Barley root-tip flow-sorted mitotic chromosomes compared with the whole homogenate and the chromosome-depleted fraction

Root tips of barley (Hordeum vulgare cv. Morex) were homogenised after fixation with formaldehyde. Mitotic metaphase chromosomes were purified from the suspension by flow cytometric sorting. Proteins were profiled in three fractions: the sorted chromosomes, the original root-tip homogenate, and the homogenate left after the chromosomes were sorted out. DNA was digested with a nuclease before trypsin digestion, and proteins were quantified by spectral counting.

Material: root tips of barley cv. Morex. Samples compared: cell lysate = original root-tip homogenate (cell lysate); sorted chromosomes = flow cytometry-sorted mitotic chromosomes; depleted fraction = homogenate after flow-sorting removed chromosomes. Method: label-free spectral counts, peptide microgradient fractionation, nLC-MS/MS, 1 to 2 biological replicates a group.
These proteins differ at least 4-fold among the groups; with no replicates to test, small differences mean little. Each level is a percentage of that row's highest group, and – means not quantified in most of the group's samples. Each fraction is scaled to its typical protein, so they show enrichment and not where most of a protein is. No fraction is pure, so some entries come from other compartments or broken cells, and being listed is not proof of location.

gene or accession	name	cell lysate	sorted chromosomes	depleted fraction
A0A287EW35	Histone domain-containing protein	–	100	21
A0A287LZY0	Uncharacterized protein	–	100	16
A0A287MTX4	Histone H2A	22	100	19
A0A287MTW9	Histone H2A	22	100	19
A0A287H8R8	Uncharacterized protein	100	21	26
LOC123425799	Histone H2A	34	100	7
A0A287SBF4	Histone H2A	23	100	35
LOC123429101	Histone H2A	23	100	35
LOC123452177	Histone H2A	23	100	35
A0A287VJA0	Histone domain-containing protein	–	100	16
A0A287VJK8	Histone domain-containing protein	–	100	16
LOC123426873	Histone H3	–	100	16
A0A287IKX2	Histone H3	–	100	16
A0A287VJA8	Histone domain-containing protein	–	100	16
A0A287XKM1	Histone H3	–	100	16
A0A287VJ97	Histone domain-containing protein	–	100	16
A0A287IKW2	Histone H3	–	100	16
A0A287IKX4	Histone H3	–	100	16
A0A287IKW9	Histone H3	–	100	16
F2EC14	Predicted protein	100	22	29
A0A287EYB0	Ribosomal_L16 domain-containing protein	16	89	100
A0A287EY96	Ribosomal_L16 domain-containing protein	16	89	100
A0A287UP01	Glutamine synthetase	100	7	16
A0A287UIQ7	DNA topoisomerase 2	14	100	16
A0A287WTF4	Uncharacterized protein	100	20	29
A0A287ILH7	Uncharacterized protein	100	20	19
F2E1Y8	Predicted protein	100	20	19
LOC123445302	Predicted protein	100	18	68
M0XCF8	Uncharacterized protein	24	86	100
A0A287IB06	Uncharacterized protein	24	37	100
F2E6K2	Predicted protein	24	37	100
A0A287IAX1	Uncharacterized protein	24	37	100
LOC123424850	Predicted protein	100	7	10
A0A287HBW7	EF1_GNE domain-containing protein	100	7	10
LOC123448213	Uncharacterized protein	100	18	13
A0A287LUS2	Uncharacterized protein	21	69	100
A0A287E9H6	Uncharacterized protein	21	69	100
A0A287E9F5	Uncharacterized protein	21	69	100
A0A287E9H5	Uncharacterized protein	21	69	100
A0A287E9I6	Uncharacterized protein	21	69	100
A0A287LUR5	Uncharacterized protein	21	69	100
A0A287G2Q0	Uncharacterized protein	21	69	100
A0A287LUT5	Uncharacterized protein	21	69	100
A0A287LUQ6	Uncharacterized protein	21	69	100
A0A287LUR3	Uncharacterized protein	21	69	100
A0A287LUS7	Uncharacterized protein	21	69	100
A0A287E9F9	Uncharacterized protein	21	69	100
A0A287I0F3	Ribosomal protein L15	16	95	100
A0A287I0N4	Ribosomal protein L15	16	95	100
A0A287TJF3	Histone H2A	23	100	–
A0A287EI07	Uncharacterized protein	100	6	4
A0A287EI23	Uncharacterized protein	100	6	4
A0A287SMG1	H15 domain-containing protein	–	100	12
A0A287SM79	H15 domain-containing protein	33	100	12
A0A287SMB0	H15 domain-containing protein	33	100	12
A0A287JQ07	Uncharacterized protein	100	27	16
A0A287JPW5	Uncharacterized protein	100	27	16
A0A287JQ94	Uncharacterized protein	100	27	16
A0A287JQ65	Uncharacterized protein	100	27	16
A0A287MUJ8	Uncharacterized protein	100	10	9
A0A287R182	Uncharacterized protein	19	88	100
A0A287R0T3	Uncharacterized protein	19	88	100
LOC123395716	ADP-ribosylation factor	19	88	100
A0A287R0T2	Uncharacterized protein	19	88	100
LOC123449400	Predicted protein	100	58	23
LOC123439206	Nucleoside diphosphate kinase	100	61	15
A0A287ESH4	Uncharacterized protein	100	15	41
A0A287ESJ7	Uncharacterized protein	100	15	41
A0A287HAT7	Superoxide dismutase	100	–	3
LOC123424819	Superoxide dismutase	100	–	3
LOC123425324	EF1_GNE domain-containing protein	100	24	43
A0A287HKY8	EF1_GNE domain-containing protein	100	24	43
A0A287HKY0	EF1_GNE domain-containing protein	100	24	43
A0A287EJK8	Glucose-6-phosphate isomerase	100	24	–
A0A287EJI0	Glucose-6-phosphate isomerase	100	24	–
M0UFT6	Inosine-5'-monophosphate dehydrogenase	100	5	8
A0A287EJH4	Glucose-6-phosphate isomerase	100	24	–
A0A287EJJ1	Glucose-6-phosphate isomerase	100	24	–
LOC123445755	Predicted protein	100	–	5
A0A287MGQ9	MGS domain-containing protein	100	27	6
A0A287MGR2	MGS domain-containing protein	100	–	6
A0A287MGS8	MGS domain-containing protein	100	–	6
A0A287MGR4	MGS domain-containing protein	100	–	6
A0A287MGR5	MGS domain-containing protein	100	–	6
A0A287MGR1	MGS domain-containing protein	100	–	6
A0A287MGQ6	MGS domain-containing protein	100	–	6
A0A287MGS0	MGS domain-containing protein	100	–	6
A0A287MGS3	MGS domain-containing protein	100	–	6
A0A287U1D3	Uncharacterized protein	25	–	100
A0A287U1D7	Uncharacterized protein	25	–	100
A0A287HQG7	Succinate--CoA ligase	100	7	–
A0A287EU86	CULLIN_2 domain-containing protein	13	100	50
A0A287FRA8	Uncharacterized protein	100	4	2
A0A287FRB0	Uncharacterized protein	100	4	2
A0A287Q0D8	Uncharacterized protein	100	–	24
A0A287Q0I9	Uncharacterized protein	100	–	24
A0A287Q0C9	Uncharacterized protein	100	–	24
A0A287RU36	DOMON domain-containing protein	100	8	7
A0A287SML4	H15 domain-containing protein	57	100	10
M0XNN4	Adenylyl cyclase-associated protein	100	19	32
A0A287N4N3	Adenylyl cyclase-associated protein	100	19	32
A0A287IRV4	Uncharacterized protein	100	18	40
A0A287IRS6	Uncharacterized protein	100	18	40
A0A287Q8Y3	Cysteine synthase	100	34	19
A0A287Q898	Cysteine synthase	100	–	19
A0A287Q8X7	Cysteine synthase	100	–	19
A0A287ITX4	Isocitrate dehydrogenase	100	–	6
A0A287Q895	Cysteine synthase	100	–	19
LOC123444155	Predicted protein	100	–	13
A0A287FSM7	Histone domain-containing protein	22	–	100
A0A287VZ69	Histone H3	22	–	100
A0A287IW56	Histone H3	22	–	100
A0A287ES99	Histone H3	22	–	100
A0A287EW51	Histone H3	22	–	100
A0A287VNH8	Histone domain-containing protein	22	–	100
A0A287FSP8	Histone H3	22	–	100
A0A287ES90	Histone H3	22	–	100
A0A287IGA6	Histone domain-containing protein	22	–	100
A0A287TR47	Histone domain-containing protein	22	–	100
A0A287TQX2	Histone domain-containing protein	22	–	100
A0A287VNG0	Histone H3	22	–	100
A0A287TQT4	Histone domain-containing protein	22	–	100
A0A287TSX8	Histone domain-containing protein	22	–	100
A0A287IG72	Histone domain-containing protein	22	–	100
A0A287LZW0	Histone H3	22	–	100
A0A287PH08	Histone domain-containing protein	22	–	100
A0A287X1J6	Histone domain-containing protein	22	–	100
A0A287PMG9	Histone H3	22	–	100
A0A287W004	Histone domain-containing protein	22	–	100
A0A287ES85	Histone domain-containing protein	22	–	100
A0A287G8Q8	Histone domain-containing protein	22	–	100
A0A287P5E6	UBA_e1_C domain-containing protein	24	55	100
A0A287P512	UBA_e1_C domain-containing protein	24	55	100
A0A287P697	UBA_e1_C domain-containing protein	24	55	100
A0A287P557	UBA_e1_C domain-containing protein	24	55	100
M0XXL9	Pyruvate kinase	24	92	100
M0WJV7	RRM domain-containing protein	100	–	25
A0A287MBL6	RRM domain-containing protein	100	–	25
A0A287QI28	Pribosyltran domain-containing protein	100	14	10
LOC123413656	monodehydroascorbate reductase (NADH)	100	13	48
A0A287UVV6	Uncharacterized protein	17	81	100
A0A287UW89	Uncharacterized protein	17	81	100
A0A287UVR8	Uncharacterized protein	17	81	100
A0A287S6P3	Transmembrane 9 superfamily member	100	–	19
A0A287S6Y6	Transmembrane 9 superfamily member	100	59	19
A0A287S6Q1	Transmembrane 9 superfamily member	100	59	19
A0A287S6Y1	Transmembrane 9 superfamily member	100	–	8
A0A287SZV1	Nascent polypeptide-associated complex subunit beta	100	–	4
A0A287SMG9	H15 domain-containing protein	94	100	10
A0A287SMA1	H15 domain-containing protein	94	100	10
A0A287E536	Uncharacterized protein	100	19	11
A0A287IZ51	ELFV_dehydrog domain-containing protein	100	5	12
A0A287SMD0	H15 domain-containing protein	100	–	10
A0A287G9H9	Uncharacterized protein	25	100	70
M0Z5T8	Uncharacterized protein	25	100	70
M0UXL2	Uncharacterized protein	100	10	8
LOC123428688	ER membrane protein complex subunit 1	51	100	24
A0A287RXT6	Proteasome subunit beta type	100	19	13
A0A287GFQ6	Uncharacterized protein	100	44	21
A0A287GFR4	Uncharacterized protein	100	44	21
A0A287EHY0	Uncharacterized protein	100	5	–
A0A287GFQ3	Uncharacterized protein	100	44	21
LOC123448379	Predicted protein	100	44	21
A0A287GFS0	Uncharacterized protein	100	44	21
A0A287PLS0	FAD_binding_3 domain-containing protein	25	100	28
LOC123446972	Predicted protein	25	100	28
A0A287PM26	FAD_binding_3 domain-containing protein	25	100	28
A0A287PLR5	FAD_binding_3 domain-containing protein	25	100	28
PURA	Adenylosuccinate synthetase chloroplastic	100	28	12
M0VYC1	Probable 6-phosphogluconolactonase	100	6	37
A0A287I9T5	Aldo_ket_red domain-containing protein	100	20	3
A0A287I9V4	Aldo_ket_red domain-containing protein	100	20	3
A0A287EPD2	Uncharacterized protein	29	12	100
A0A287EPH0	Uncharacterized protein	29	12	100
A0A287XAD0	Tr-type G domain-containing protein	100	50	9
A0A287XA71	Tr-type G domain-containing protein	100	50	9
A0A287XAB1	Tr-type G domain-containing protein	100	50	9
M0ZD08	Chymotrypsin inhibitor-2	100	12	–
A0A287EHZ8	Uncharacterized protein	100	12	–
A0A287M810	Uncharacterized protein	100	–	14
LOC123445076	WPP domain-containing protein	100	52	14
A0A287SUZ0	PUM-HD domain-containing protein	100	19	–
A0A287R5F7	Uncharacterized protein	100	–	8
A0A287SUU0	PUM-HD domain-containing protein	100	19	31
A0A287SUW5	PUM-HD domain-containing protein	100	19	31
A0A287SUZ5	PUM-HD domain-containing protein	100	19	31
A0A287SUX3	PUM-HD domain-containing protein	100	19	31
A0A287SUW0	PUM-HD domain-containing protein	100	19	31
M0XRQ5	PUM-HD domain-containing protein	100	19	31
A0A287SUY6	PUM-HD domain-containing protein	100	19	31
LOC123399934	Predicted protein	100	19	17
A0A287R5M7	Uncharacterized protein	100	–	8
A0A287E068	Uncharacterized protein	100	–	8
A0A287SUX8	PUM-HD domain-containing protein	100	19	31
A0A287E092	Uncharacterized protein	100	–	8
A0A287R5X2	Uncharacterized protein	100	–	8
M0XC59	Amino_oxidase domain-containing protein	100	22	55
A0A287JL94	Superoxide dismutase	100	63	23
A0A287SUX0	PUM-HD domain-containing protein	100	19	31
A0A287SIW7	40S ribosomal protein S12	–	100	24
A0A287SJ97	40S ribosomal protein S12	–	100	24
A0A287SJ40	40S ribosomal protein S12	–	100	24
A0A287SJ39	40S ribosomal protein S12	–	100	24
A0A287SJ42	40S ribosomal protein S12	–	100	24
A0A287SIX1	40S ribosomal protein S12	–	100	24
A0A287SJ34	40S ribosomal protein S12	–	100	24
A0A287E6J4	Uncharacterized protein	100	20	59
A0A287E6K3	Uncharacterized protein	100	20	59
A0A287XA30	EFG_IV domain-containing protein	100	–	8
A0A287FMM7	Uncharacterized protein	100	–	4
A0A287X4S1	Alba domain-containing protein	100	24	66
LOC123448610	Beta-adaptin-like protein	21	100	87
A0A287K7P8	Cysteine synthase	100	38	24
A0A287G1V5	Structural maintenance of chromosomes protein	26	100	19
A0A287UMN3	Uncharacterized protein	100	–	5
A0A287UM93	Uncharacterized protein	100	–	5
A0A287G1S9	Structural maintenance of chromosomes protein	27	100	19
A0A287G1T8	Structural maintenance of chromosomes protein	27	100	19
A0A287G1T0	Structural maintenance of chromosomes protein	27	100	19
A0A287NX13	Beta-adaptin-like protein	24	–	100
LOC123445020	Structural maintenance of chromosomes protein	32	100	19
LOC123443486	Predicted protein	–	100	19
A0A287KSZ0	Uncharacterized protein	–	100	19
A0A287H6Q4	Uncharacterized protein	–	100	19
A0A287KSY9	Uncharacterized protein	–	100	19
A0A287KSZ4	Uncharacterized protein	–	100	19
A0A287K7K7	Uncharacterized protein	20	100	53
A0A287GDC6	Uncharacterized protein	100	24	24
M0Y7A7	Methyltransf_11 domain-containing protein	100	24	24
LOC123395557	phosphopyruvate hydratase	100	28	22
A0A287SPZ1	Proteasome subunit beta	100	17	23
A0A287VPU5	Uncharacterized protein	100	17	23
A0A287VPD6	Proteasome subunit beta	100	17	23
A0A287SQ05	Proteasome subunit beta	100	17	23
M0Z794	CPSF_A domain-containing protein	100	21	39
A0A287TI29	CPSF_A domain-containing protein	100	21	39
A0A287L780	Malate dehydrogenase	100	13	24
A0A287VPE1	Uncharacterized protein	100	17	23
A0A287L779	Malate dehydrogenase	100	13	24
M0XD84	Malate dehydrogenase	100	13	28
A0A287L777	Malate dehydrogenase	100	13	24
A0A287X7A5	Transmembrane 9 superfamily member	22	100	25
A0A287JER6	Uncharacterized protein	34	100	20
LOC123428018	RCC1-like domain-containing protein	34	100	20
A0A287JEI4	Uncharacterized protein	34	100	20
LOC123448224	pyridoxal 5'-phosphate synthase (glutamine hydrolyzing)	100	13	24
A0A287NMU1	SOR_SNZ domain-containing protein	100	13	24
A0A287WLH9	RRM domain-containing protein	100	–	9
A0A287FZJ0	Uncharacterized protein	100	18	–
A0A287FZJ3	Uncharacterized protein	100	18	–
A0A287XAJ7	ADK_lid domain-containing protein	100	23	–
A0A287MCL9	Uncharacterized protein	24	100	55
A0A287MWF4	Peptidyl-prolyl cis-trans isomerase	100	19	26
LOC123446794	Peptidyl-prolyl cis-trans isomerase	100	19	26
LOC123448546	Proteasome subunit alpha type	100	25	22
A0A287NV02	Proteasome subunit alpha type	100	25	22
A0A287TKK2	PPM-type phosphatase domain-containing protein	100	27	18
A0A287TK52	PPM-type phosphatase domain-containing protein	100	27	18
A0A287TK22	PPM-type phosphatase domain-containing protein	100	27	18
A0A287TKG7	PPM-type phosphatase domain-containing protein	100	–	13
A0A287U5X6	Uncharacterized protein	100	–	5
A0A287TK41	PPM-type phosphatase domain-containing protein	100	27	18
A0A287U6H9	Uncharacterized protein	100	–	5
A0A287U651	Uncharacterized protein	100	–	5
A0A287MSE0	Cytochrome b5 heme-binding domain-containing protein	100	32	16
A0A287U645	Uncharacterized protein	100	–	5
LOC123406211	glycerophosphodiester phosphodiesterase	100	–	5
LOC123403425	Ribonucloprotein	100	36	16
A0A287SEZ9	Semialdhyde_dh domain-containing protein	100	36	23
A0A287R8Z5	GrpE protein homolog	100	–	6
A0A287R8T9	GrpE protein homolog	100	–	6
A0A287R918	GrpE protein homolog	100	–	6
LOC123395623	GrpE protein homolog	100	–	6
A0A287R8Y9	GrpE protein homolog	100	–	6
M0YSD3	GrpE protein homolog	100	–	6
A0A287PI95	NTP_transferase domain-containing protein	100	38	18
LOC123395561	ATP citrate synthase	19	91	100
A0A287HCR6	Condensin complex subunit 1	–	100	13
LOC123447847	Predicted protein	100	13	13
A0A287J459	Uncharacterized protein	100	–	8
A0A287QQF7	Uncharacterized protein	100	7	42
A0A287QQD7	Uncharacterized protein	100	7	42
LOC123399365	shikimate dehydrogenase (NADP(+))	100	7	42
A0A287QQE6	Uncharacterized protein	100	7	42
A0A287QQT3	Uncharacterized protein	100	7	42
LOC123402047	Eukaryotic translation initiation factor 3 subunit J	100	–	14
A0A287UF89	Glutathione peroxidase	100	–	14
A0A287UF86	Glutathione peroxidase	100	–	14
LOC123446792	Predicted protein	100	–	23
A0A287MWH1	Uncharacterized protein	100	–	23
A0A287F7H0	Uncharacterized protein	50	100	20
A0A287F7D4	Uncharacterized protein	50	100	20
A0A287ECT8	Cytosine-specific methyltransferase	58	100	24
A0A287F7D0	Uncharacterized protein	50	100	20
A0A287E4Z8	Uncharacterized protein	100	8	60
A0A287PHD3	Uncharacterized protein	100	8	–
A0A287SSQ8	Alpha-mannosidase	100	–	16
A0A287SSQ1	Alpha-mannosidase	100	–	16
A0A287SSR8	Alpha-mannosidase	100	–	16
A0A287SSV5	Alpha-mannosidase	100	–	16
A0A287SSV0	Alpha-mannosidase	100	–	16
A0A287HXU2	PPM-type phosphatase domain-containing protein	100	25	18
A0A287HY50	PPM-type phosphatase domain-containing protein	100	25	16
M0WRL0	Glutamine synthetase	60	9	100
A0A287X212	Uncharacterized protein	100	9	27
LOC123407427	Predicted protein	100	9	27
A0A287X226	Uncharacterized protein	100	9	27
LOC123401091	Predicted protein	100	–	20
LOC123401299	Pentacotripeptide-repeat region of PRORP domain-containing protein	100	9	45
A0A287L247	PNP_UDP_1 domain-containing protein	100	–	18
A0A287UC20	Uncharacterized protein	100	9	45
A0A287M761	Uncharacterized protein	100	–	18
A0A287INN6	Uncharacterized protein	100	9	–
A0A287TJE9	SF3b1 domain-containing protein	100	–	11
A0A287L217	PNP_UDP_1 domain-containing protein	100	–	18
A0A287INW2	Uncharacterized protein	100	9	–
A0A287INQ0	Uncharacterized protein	100	9	–
A0A287E4H3	Pyr_redox_2 domain-containing protein	100	–	9
A0A287INP0	Uncharacterized protein	100	9	–
A0A287INP1	Uncharacterized protein	100	9	–
A0A287E4G6	Pyr_redox_2 domain-containing protein	100	–	9
A0A287E4I9	Pyr_redox_2 domain-containing protein	100	–	9
A0A287E4I4	Pyr_redox_2 domain-containing protein	100	–	9
A0A287E4H9	Pyr_redox_2 domain-containing protein	100	–	9
A0A287SJB5	CULLIN_2 domain-containing protein	–	100	12
A0A287SJD1	CULLIN_2 domain-containing protein	–	100	12
A0A287SJC0	CULLIN_2 domain-containing protein	–	100	12
A0A287SJB6	CULLIN_2 domain-containing protein	–	100	12

Histone H2A and H3 entries and DNA topoisomerase 2, a core condensation factor of mitotic chromosomes, peak in the sorted chromosome fraction, while the metabolic enzyme glutamine synthetase peaks in the whole homogenate. Several histone H3 entries were not detected in the homogenate, which likely reflects the limited depth of spectral counting rather than a true lack of histones. Flow-sorted plant chromosomes remain a crude preparation that still carries many cytoplasmic proteins, and many barley entries are annotated only as uncharacterized or predicted proteins.